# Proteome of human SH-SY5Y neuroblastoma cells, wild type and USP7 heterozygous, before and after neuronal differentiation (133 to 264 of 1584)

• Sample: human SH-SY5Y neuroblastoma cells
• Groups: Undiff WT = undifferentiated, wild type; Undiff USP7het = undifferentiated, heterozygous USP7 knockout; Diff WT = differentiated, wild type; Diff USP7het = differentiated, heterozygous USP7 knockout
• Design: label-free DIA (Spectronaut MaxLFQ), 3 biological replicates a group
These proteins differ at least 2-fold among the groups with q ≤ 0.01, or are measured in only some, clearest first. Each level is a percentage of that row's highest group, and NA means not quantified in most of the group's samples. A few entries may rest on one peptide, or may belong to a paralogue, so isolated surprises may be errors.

VCL (Vinculin) [P18206]: Undiff WT = 82, Undiff USP7het = 100, Diff WT = 26, Diff USP7het = 30; CDYL (Chromodomain Y-like protein) [Q9Y232]: Undiff WT = 73, Undiff USP7het = 100, Diff WT = 9, Diff USP7het = 22; FHOD1 (FH1/FH2 domain-containing protein 1) [Q9Y613]: Undiff WT = 100, Undiff USP7het = 92, Diff WT = 12, Diff USP7het = 24; PBX3 (Pre-B-cell leukemia transcription factor 3) [P40426]: Undiff WT = 17, Undiff USP7het = 6, Diff WT = 100, Diff USP7het = 88; ARSA (Arylsulfatase A) [P15289]: Undiff WT = NA, Undiff USP7het = 8, Diff WT = 49, Diff USP7het = 100; GPRIN1 (G protein-regulated inducer of neurite outgrowth 1) [Q7Z2K8]: Undiff WT = 30, Undiff USP7het = 21, Diff WT = 100, Diff USP7het = 60; ASAH1 (Acid ceramidase) [Q13510]: Undiff WT = 19, Undiff USP7het = 28, Diff WT = 100, Diff USP7het = 86; SORL1 (Sortilin-related receptor) [Q92673]: Undiff WT = 11, Undiff USP7het = 29, Diff WT = 100, Diff USP7het = 91; ELAVL4 (ELAV-like protein 4) [P26378]: Undiff WT = 25, Undiff USP7het = 29, Diff WT = 100, Diff USP7het = 69; PRKCA (Protein kinase C alpha type) [P17252]: Undiff WT = 94, Undiff USP7het = 100, Diff WT = 8, Diff USP7het = 16; GDAP1 (Ganglioside-induced differentiation-associated protein 1) [Q8TB36]: Undiff WT = 27, Undiff USP7het = 19, Diff WT = 100, Diff USP7het = 75; EPDR1 (Mammalian ependymin-related protein 1) [Q9UM22]: Undiff WT = 16, Undiff USP7het = 28, Diff WT = 79, Diff USP7het = 100; STBD1 (Starch-binding domain-containing protein 1) [O95210]: Undiff WT = 100, Undiff USP7het = 69, Diff WT = 3, Diff USP7het = 9; KIF23 (Kinesin-like protein KIF23) [Q02241]: Undiff WT = 15, Undiff USP7het = 14, Diff WT = 72, Diff USP7het = 100.
MYEF2 (Isoform of Q9P2K5, Myelin expression factor 2) [A0A0A0MQW0]: Undiff WT = 30, Undiff USP7het = 27, Diff WT = 100, Diff USP7het = 82; SH3BGRL2 (SH3 domain-binding glutamic acid-rich-like protein 2) [Q9UJC5]: Undiff WT = 10, Undiff USP7het = 14, Diff WT = 32, Diff USP7het = 100; SHMT2 (Serine hydroxymethyltransferase, mitochondrial) [P34897]: Undiff WT = 100, Undiff USP7het = 85, Diff WT = 28, Diff USP7het = 22; CRABP1 (Cellular retinoic acid-binding protein 1) [P29762]: Undiff WT = 14, Undiff USP7het = 11, Diff WT = 100, Diff USP7het = 45; FERMT2 (Fermitin family homolog 2) [Q96AC1]: Undiff WT = 87, Undiff USP7het = 100, Diff WT = 28, Diff USP7het = 29; H1-10 (Histone H1.10) [Q92522]: Undiff WT = 37, Undiff USP7het = 24, Diff WT = 100, Diff USP7het = 89; ATL1 (Atlastin-1) [Q8WXF7]: Undiff WT = 24, Undiff USP7het = 23, Diff WT = 100, Diff USP7het = 99; ATP1B3 (Sodium/potassium-transporting ATPase subunit beta-3) [P54709]: Undiff WT = 79, Undiff USP7het = 100, Diff WT = 22, Diff USP7het = 34; P4HA1 (Prolyl 4-hydroxylase subunit alpha-1) [P13674]: Undiff WT = 100, Undiff USP7het = 86, Diff WT = 24, Diff USP7het = 35; MAP1B (Microtubule-associated protein 1B) [P46821]: Undiff WT = 28, Undiff USP7het = 35, Diff WT = 100, Diff USP7het = 69; UTP4 (U3 small nucleolar RNA-associated protein 4 homolog) [Q969X6]: Undiff WT = 93, Undiff USP7het = 100, Diff WT = 26, Diff USP7het = 12; GNG8 (Guanine nucleotide-binding protein G(I)/G(S)/G(O) subunit gamma-8) [Q9UK08]: Undiff WT = 67, Undiff USP7het = 21, Diff WT = 96, Diff USP7het = 100; PALS2 (Protein PALS2) [Q9NZW5]: Undiff WT = 69, Undiff USP7het = 100, Diff WT = 19, Diff USP7het = 29; GAB2 (GRB2-associated-binding protein 2) [Q9UQC2]: Undiff WT = 23, Undiff USP7het = 19, Diff WT = 87, Diff USP7het = 100.
DPYSL3 (Dihydropyrimidinase-related protein 3) [Q14195]: Undiff WT = 26, Undiff USP7het = 25, Diff WT = 100, Diff USP7het = 70; FASN (Fatty acid synthase) [P49327]: Undiff WT = 100, Undiff USP7het = 100, Diff WT = 37, Diff USP7het = 30; DDC (Aromatic-L-amino-acid decarboxylase) [P20711]: Undiff WT = 38, Undiff USP7het = 12, Diff WT = 100, Diff USP7het = 30; CAD (Multifunctional protein CAD) [P27708]: Undiff WT = 100, Undiff USP7het = 80, Diff WT = 29, Diff USP7het = 28; SELENOH (Selenoprotein H) [Q8IZQ5]: Undiff WT = 27, Undiff USP7het = 20, Diff WT = 100, Diff USP7het = 70; CHORDC1 (Cysteine and histidine-rich domain-containing protein 1) [Q9UHD1]: Undiff WT = 100, Undiff USP7het = 98, Diff WT = 21, Diff USP7het = 22; QDPR (Dihydropteridine reductase) [P09417]: Undiff WT = 18, Undiff USP7het = 27, Diff WT = 60, Diff USP7het = 100; GLDC (Glycine dehydrogenase (decarboxylating), mitochondrial) [P23378]: Undiff WT = 19, Undiff USP7het = 14, Diff WT = 100, Diff USP7het = 93; S100A11 (Protein S100-A11) [P31949]: Undiff WT = 76, Undiff USP7het = 100, Diff WT = 25, Diff USP7het = 48; PRAF2 (PRA1 family protein 2) [O60831]: Undiff WT = 24, Undiff USP7het = 30, Diff WT = 77, Diff USP7het = 100; PYGL (Glycogen phosphorylase, liver form) [P06737]: Undiff WT = 38, Undiff USP7het = 100, Diff WT = 13, Diff USP7het = 54; CXADR (Coxsackievirus and adenovirus receptor) [P78310]: Undiff WT = 19, Undiff USP7het = 23, Diff WT = 100, Diff USP7het = 72; CUTA (Protein CutA) [O60888]: Undiff WT = 10, Undiff USP7het = 15, Diff WT = 62, Diff USP7het = 100; XPR1 (Solute carrier family 53 member 1) [Q9UBH6]: Undiff WT = 100, Undiff USP7het = 87, Diff WT = 32, Diff USP7het = 16.
CEND1 (Cell cycle exit and neuronal differentiation protein 1) [Q8N111]: Undiff WT = 25, Undiff USP7het = 26, Diff WT = 100, Diff USP7het = 84; CLIP2 (CAP-Gly domain-containing linker protein 2) [Q9UDT6]: Undiff WT = 25, Undiff USP7het = 31, Diff WT = 100, Diff USP7het = 92; PNP (Purine nucleoside phosphorylase) [P00491]: Undiff WT = 100, Undiff USP7het = 81, Diff WT = 37, Diff USP7het = 17; DDX21 (Nucleolar RNA helicase 2) [Q9NR30]: Undiff WT = 98, Undiff USP7het = 100, Diff WT = 30, Diff USP7het = 23; ASAP2 (Arf-GAP with SH3 domain, ANK repeat and PH domain-containing protein 2) [O43150]: Undiff WT = 22, Undiff USP7het = 15, Diff WT = 100, Diff USP7het = 80; PFKP (ATP-dependent 6-phosphofructokinase, platelet type) [Q01813]: Undiff WT = 85, Undiff USP7het = 100, Diff WT = 34, Diff USP7het = 29; DOHH (Deoxyhypusine hydroxylase) [Q9BU89]: Undiff WT = 91, Undiff USP7het = 100, Diff WT = 18, Diff USP7het = 20; TUBB2A (Tubulin beta-2A chain) [Q13885]: Undiff WT = 28, Undiff USP7het = 26, Diff WT = 100, Diff USP7het = 75; NIN (Ninein) [Q8N4C6]: Undiff WT = 33, Undiff USP7het = 100, Diff WT = 9, Diff USP7het = 31; MAP1LC3A (Microtubule-associated protein 1 light chain 3 alpha) [Q9H492]: Undiff WT = 20, Undiff USP7het = 26, Diff WT = 100, Diff USP7het = 83; QPRT (Nicotinate-nucleotide pyrophosphorylase [carboxylating]) [Q15274]: Undiff WT = 22, Undiff USP7het = 20, Diff WT = 69, Diff USP7het = 100; TENM4 (Teneurin-4) [Q6N022]: Undiff WT = 53, Undiff USP7het = 100, Diff WT = 30, Diff USP7het = 16; WDR47 (WD repeat-containing protein 47) [O94967]: Undiff WT = 17, Undiff USP7het = 29, Diff WT = 100, Diff USP7het = 83; SEC24D (Protein transport protein Sec24D) [O94855]: Undiff WT = 87, Undiff USP7het = 100, Diff WT = 31, Diff USP7het = 23.
PLOD1 (Procollagen-lysine,2-oxoglutarate 5-dioxygenase 1) [Q02809]: Undiff WT = 100, Undiff USP7het = 93, Diff WT = 24, Diff USP7het = 20; GCA (Grancalcin) [P28676]: Undiff WT = 20, Undiff USP7het = 32, Diff WT = 96, Diff USP7het = 100; LTV1 (Protein LTV1 homolog) [Q96GA3]: Undiff WT = 75, Undiff USP7het = 100, Diff WT = 18, Diff USP7het = 24; RRM1 (Ribonucleoside-diphosphate reductase large subunit) [P23921]: Undiff WT = 100, Undiff USP7het = 82, Diff WT = 26, Diff USP7het = 21; ADGRL2 (Adhesion G protein-coupled receptor L2) [O95490]: Undiff WT = 77, Undiff USP7het = 100, Diff WT = 26, Diff USP7het = 39; P3H3 (Prolyl 3-hydroxylase 3) [Q8IVL6]: Undiff WT = 100, Undiff USP7het = 90, Diff WT = 17, Diff USP7het = NA; ATP5MC1/ATP5MC3/ATP5MC2 (ATP synthase F(0) complex subunit C1, mitochondrial) [P05496]: Undiff WT = 16, Undiff USP7het = 13, Diff WT = 94, Diff USP7het = 100; DHRS1 (Dehydrogenase/reductase SDR family member 1) [Q96LJ7]: Undiff WT = 14, Undiff USP7het = 14, Diff WT = 67, Diff USP7het = 100; GART (Trifunctional purine biosynthetic protein adenosine-3) [P22102]: Undiff WT = 100, Undiff USP7het = 92, Diff WT = 40, Diff USP7het = 31; FLNA (Filamin-A) [P21333]: Undiff WT = 84, Undiff USP7het = 100, Diff WT = 32, Diff USP7het = 39; IAH1 (Isoamyl acetate-hydrolyzing esterase 1 homolog) [Q2TAA2]: Undiff WT = 24, Undiff USP7het = 32, Diff WT = 68, Diff USP7het = 100; NQO2 (Ribosyldihydronicotinamide dehydrogenase [quinone]) [P16083]: Undiff WT = 13, Undiff USP7het = 64, Diff WT = 66, Diff USP7het = 100; SNAP23 (Synaptosomal-associated protein 23) [O00161]: Undiff WT = 83, Undiff USP7het = 100, Diff WT = 18, Diff USP7het = 40; TTLL12 (Tubulin--tyrosine ligase-like protein 12) [Q14166]: Undiff WT = 96, Undiff USP7het = 100, Diff WT = 29, Diff USP7het = 22.
TBX2 (T-box transcription factor TBX2) [Q13207]: Undiff WT = 100, Undiff USP7het = 93, Diff WT = 29, Diff USP7het = 18; SDSL (Serine dehydratase-like) [Q96GA7]: Undiff WT = 13, Undiff USP7het = 40, Diff WT = 40, Diff USP7het = 100; CADM1 (Cell adhesion molecule 1) [Q9BY67]: Undiff WT = 33, Undiff USP7het = 20, Diff WT = 92, Diff USP7het = 100; FOXC1 (Forkhead box protein C1) [Q12948]: Undiff WT = 11, Undiff USP7het = NA, Diff WT = 100, Diff USP7het = 78; CNP (2',3'-cyclic-nucleotide 3'-phosphodiesterase) [P09543]: Undiff WT = 29, Undiff USP7het = 32, Diff WT = 100, Diff USP7het = 92; NEO1 (Neogenin) [Q92859]: Undiff WT = 19, Undiff USP7het = 28, Diff WT = 95, Diff USP7het = 100; GPC6 (Glypican-6) [Q9Y625]: Undiff WT = 47, Undiff USP7het = 100, Diff WT = 18, Diff USP7het = 19; NCAPD2 (Condensin complex subunit 1) [Q15021]: Undiff WT = 100, Undiff USP7het = 82, Diff WT = 36, Diff USP7het = 26; STMN2 (Stathmin-2) [Q93045]: Undiff WT = 51, Undiff USP7het = 23, Diff WT = 100, Diff USP7het = 93; PGM2L1 (Glucose 1,6-bisphosphate synthase) [Q6PCE3]: Undiff WT = 12, Undiff USP7het = NA, Diff WT = 92, Diff USP7het = 100; PPOX (Protoporphyrinogen oxidase) [P50336]: Undiff WT = 20, Undiff USP7het = 31, Diff WT = 80, Diff USP7het = 100; TOR2A (Torsin-2A) [Q5JU69]: Undiff WT = 27, Undiff USP7het = 9, Diff WT = 66, Diff USP7het = 100; AARS1 (Alanine--tRNA ligase, cytoplasmic) [P49588]: Undiff WT = 100, Undiff USP7het = 90, Diff WT = 35, Diff USP7het = 28; PKM (Pyruvate kinase PKM) [P14618]: Undiff WT = 100, Undiff USP7het = 92, Diff WT = 34, Diff USP7het = 33.
HECTD4 (Isoform of Q9Y4D8, Probable E3 ubiquitin-protein ligase HECTD4) [A0A804HJX8]: Undiff WT = 15, Undiff USP7het = NA, Diff WT = 76, Diff USP7het = 100; ANK2 (Ankyrin-2) [Q01484]: Undiff WT = 24, Undiff USP7het = 16, Diff WT = 100, Diff USP7het = 46; OAT (Ornithine aminotransferase, mitochondrial) [P04181]: Undiff WT = 100, Undiff USP7het = 98, Diff WT = 40, Diff USP7het = 30; GATA3 (Trans-acting T-cell-specific transcription factor GATA-3) [P23771]: Undiff WT = 100, Undiff USP7het = 100, Diff WT = 19, Diff USP7het = 18; RACGAP1 (Rac GTPase-activating protein 1) [Q9H0H5]: Undiff WT = 26, Undiff USP7het = 22, Diff WT = 100, Diff USP7het = 97; PTS (6-pyruvoyl tetrahydrobiopterin synthase) [Q03393]: Undiff WT = 8, Undiff USP7het = 22, Diff WT = 76, Diff USP7het = 100; RCOR2 (REST corepressor 2) [Q8IZ40]: Undiff WT = 61, Undiff USP7het = 17, Diff WT = 72, Diff USP7het = 100; RBM20 (RNA-binding protein 20) [Q5T481]: Undiff WT = 19, Undiff USP7het = 22, Diff WT = 100, Diff USP7het = 91; COL3A1 (Collagen alpha-1(III) chain) [P02461]: Undiff WT = 22, Undiff USP7het = 26, Diff WT = 68, Diff USP7het = 100; UGGT2 (UDP-glucose:glycoprotein glucosyltransferase 2) [Q9NYU1]: Undiff WT = 78, Undiff USP7het = 100, Diff WT = NA, Diff USP7het = 17; ENO1 (Alpha-enolase) [P06733]: Undiff WT = 100, Undiff USP7het = 89, Diff WT = 42, Diff USP7het = 34; PICK1 (PRKCA-binding protein) [Q9NRD5]: Undiff WT = 17, Undiff USP7het = 15, Diff WT = 99, Diff USP7het = 100; EHD4 (EH domain-containing protein 4) [Q9H223]: Undiff WT = 100, Undiff USP7het = 99, Diff WT = 28, Diff USP7het = 31; SLC25A40 (Mitochondrial glutathione transporter SLC25A40) [Q8TBP6]: Undiff WT = 47, Undiff USP7het = 100, Diff WT = 13, Diff USP7het = 19.
A0A6Q8PF18 (readthrough, Tripartite motif-containing protein 2): Undiff WT = 38, Undiff USP7het = 25, Diff WT = 100, Diff USP7het = 62; NOP16 (Nucleolar protein 16) [Q9Y3C1]: Undiff WT = 100, Undiff USP7het = 93, Diff WT = 37, Diff USP7het = 21; SPTBN2 (Spectrin beta chain, non-erythrocytic 2) [O15020]: Undiff WT = 36, Undiff USP7het = 29, Diff WT = 99, Diff USP7het = 100; FKBP2 (Peptidyl-prolyl cis-trans isomerase FKBP2) [P26885]: Undiff WT = 20, Undiff USP7het = 19, Diff WT = 38, Diff USP7het = 100; EPB41L5 (Band 4.1-like protein 5) [Q9HCM4]: Undiff WT = 46, Undiff USP7het = 100, Diff WT = 21, Diff USP7het = 29; USP7 (Ubiquitin carboxyl-terminal hydrolase 7) [Q93009]: Undiff WT = 83, Undiff USP7het = 30, Diff WT = 100, Diff USP7het = 39; CHP1 (Calcineurin B homologous protein 1) [Q99653]: Undiff WT = 26, Undiff USP7het = 18, Diff WT = 92, Diff USP7het = 100; HDGFL3 (Hepatoma-derived growth factor-related protein 3) [Q9Y3E1]: Undiff WT = 33, Undiff USP7het = 28, Diff WT = 100, Diff USP7het = 81; RAB32 (Ras-related protein Rab-32) [Q13637]: Undiff WT = 77, Undiff USP7het = 100, Diff WT = 31, Diff USP7het = 22; PAICS (Bifunctional phosphoribosylaminoimidazole carboxylase/phosphoribosylaminoimidazole succinocarboxamide synthetase) [P22234]: Undiff WT = 100, Undiff USP7het = 80, Diff WT = 32, Diff USP7het = 27; NCAPH (Condensin complex subunit 2) [Q15003]: Undiff WT = 100, Undiff USP7het = 82, Diff WT = 41, Diff USP7het = 28; PLBD2 (Putative phospholipase B-like 2) [Q8NHP8]: Undiff WT = 24, Undiff USP7het = 46, Diff WT = 100, Diff USP7het = 91; TRIP13 (Pachytene checkpoint protein 2 homolog) [Q15645]: Undiff WT = 100, Undiff USP7het = 89, Diff WT = 36, Diff USP7het = 28; MRC2 (C-type mannose receptor 2) [Q9UBG0]: Undiff WT = 100, Undiff USP7het = 98, Diff WT = 17, Diff USP7het = 43.
NOL11 (Nucleolar protein 11) [Q9H8H0]: Undiff WT = 78, Undiff USP7het = 100, Diff WT = 30, Diff USP7het = 24; ADD3 (Gamma-adducin) [Q9UEY8]: Undiff WT = 33, Undiff USP7het = 38, Diff WT = 92, Diff USP7het = 100; ISLR (Immunoglobulin superfamily containing leucine-rich repeat protein) [O14498]: Undiff WT = NA, Undiff USP7het = 13, Diff WT = 29, Diff USP7het = 100; TM7SF2 (Delta(14)-sterol reductase TM7SF2) [O76062]: Undiff WT = NA, Undiff USP7het = 24, Diff WT = 100, Diff USP7het = 97; SEPTIN10 (Septin-10) [Q9P0V9]: Undiff WT = 78, Undiff USP7het = 100, Diff WT = 20, Diff USP7het = 36; CYFIP2 (Cytoplasmic FMR1-interacting protein 2) [Q96F07]: Undiff WT = 20, Undiff USP7het = 15, Diff WT = 100, Diff USP7het = 80; TBL3 (Transducin beta-like protein 3) [Q12788]: Undiff WT = 97, Undiff USP7het = 100, Diff WT = 31, Diff USP7het = 35; LPP (Lipoma-preferred partner) [Q93052]: Undiff WT = 17, Undiff USP7het = 100, Diff WT = NA, Diff USP7het = 22; EMG1 (Ribosomal RNA small subunit methyltransferase NEP1) [Q92979]: Undiff WT = 87, Undiff USP7het = 100, Diff WT = 22, Diff USP7het = 23; DDAH2 (Putative hydrolase DDAH2) [O95865]: Undiff WT = 33, Undiff USP7het = 39, Diff WT = 98, Diff USP7het = 100; CNTN1 (Contactin-1) [Q12860]: Undiff WT = 72, Undiff USP7het = 25, Diff WT = 100, Diff USP7het = 94; VASN (Vasorin) [Q6EMK4]: Undiff WT = 79, Undiff USP7het = 100, Diff WT = NA, Diff USP7het = 9; NEK3 (Serine/threonine-protein kinase Nek3) [P51956]: Undiff WT = 8, Undiff USP7het = 21, Diff WT = 17, Diff USP7het = 100; FAM169A (Soluble lamin-associated protein of 75 kDa) [Q9Y6X4]: Undiff WT = 8, Undiff USP7het = 25, Diff WT = 100, Diff USP7het = 91.
FUCA1 (Tissue alpha-L-fucosidase) [P04066]: Undiff WT = 19, Undiff USP7het = 48, Diff WT = 83, Diff USP7het = 100; STK38L (Serine/threonine-protein kinase 38-like) [Q9Y2H1]: Undiff WT = 72, Undiff USP7het = 100, Diff WT = 19, Diff USP7het = 26; RAB6B (Ras-related protein Rab-6B) [Q9NRW1]: Undiff WT = 18, Undiff USP7het = 31, Diff WT = 100, Diff USP7het = 72; IMPDH1 (Inosine-5'-monophosphate dehydrogenase 1) [P20839]: Undiff WT = 100, Undiff USP7het = 85, Diff WT = 28, Diff USP7het = 28; TXNRD1 (Thioredoxin reductase 1, cytoplasmic) [Q16881]: Undiff WT = 29, Undiff USP7het = 32, Diff WT = 100, Diff USP7het = 92; CLGN (Calmegin) [O14967]: Undiff WT = 37, Undiff USP7het = 25, Diff WT = 93, Diff USP7het = 100.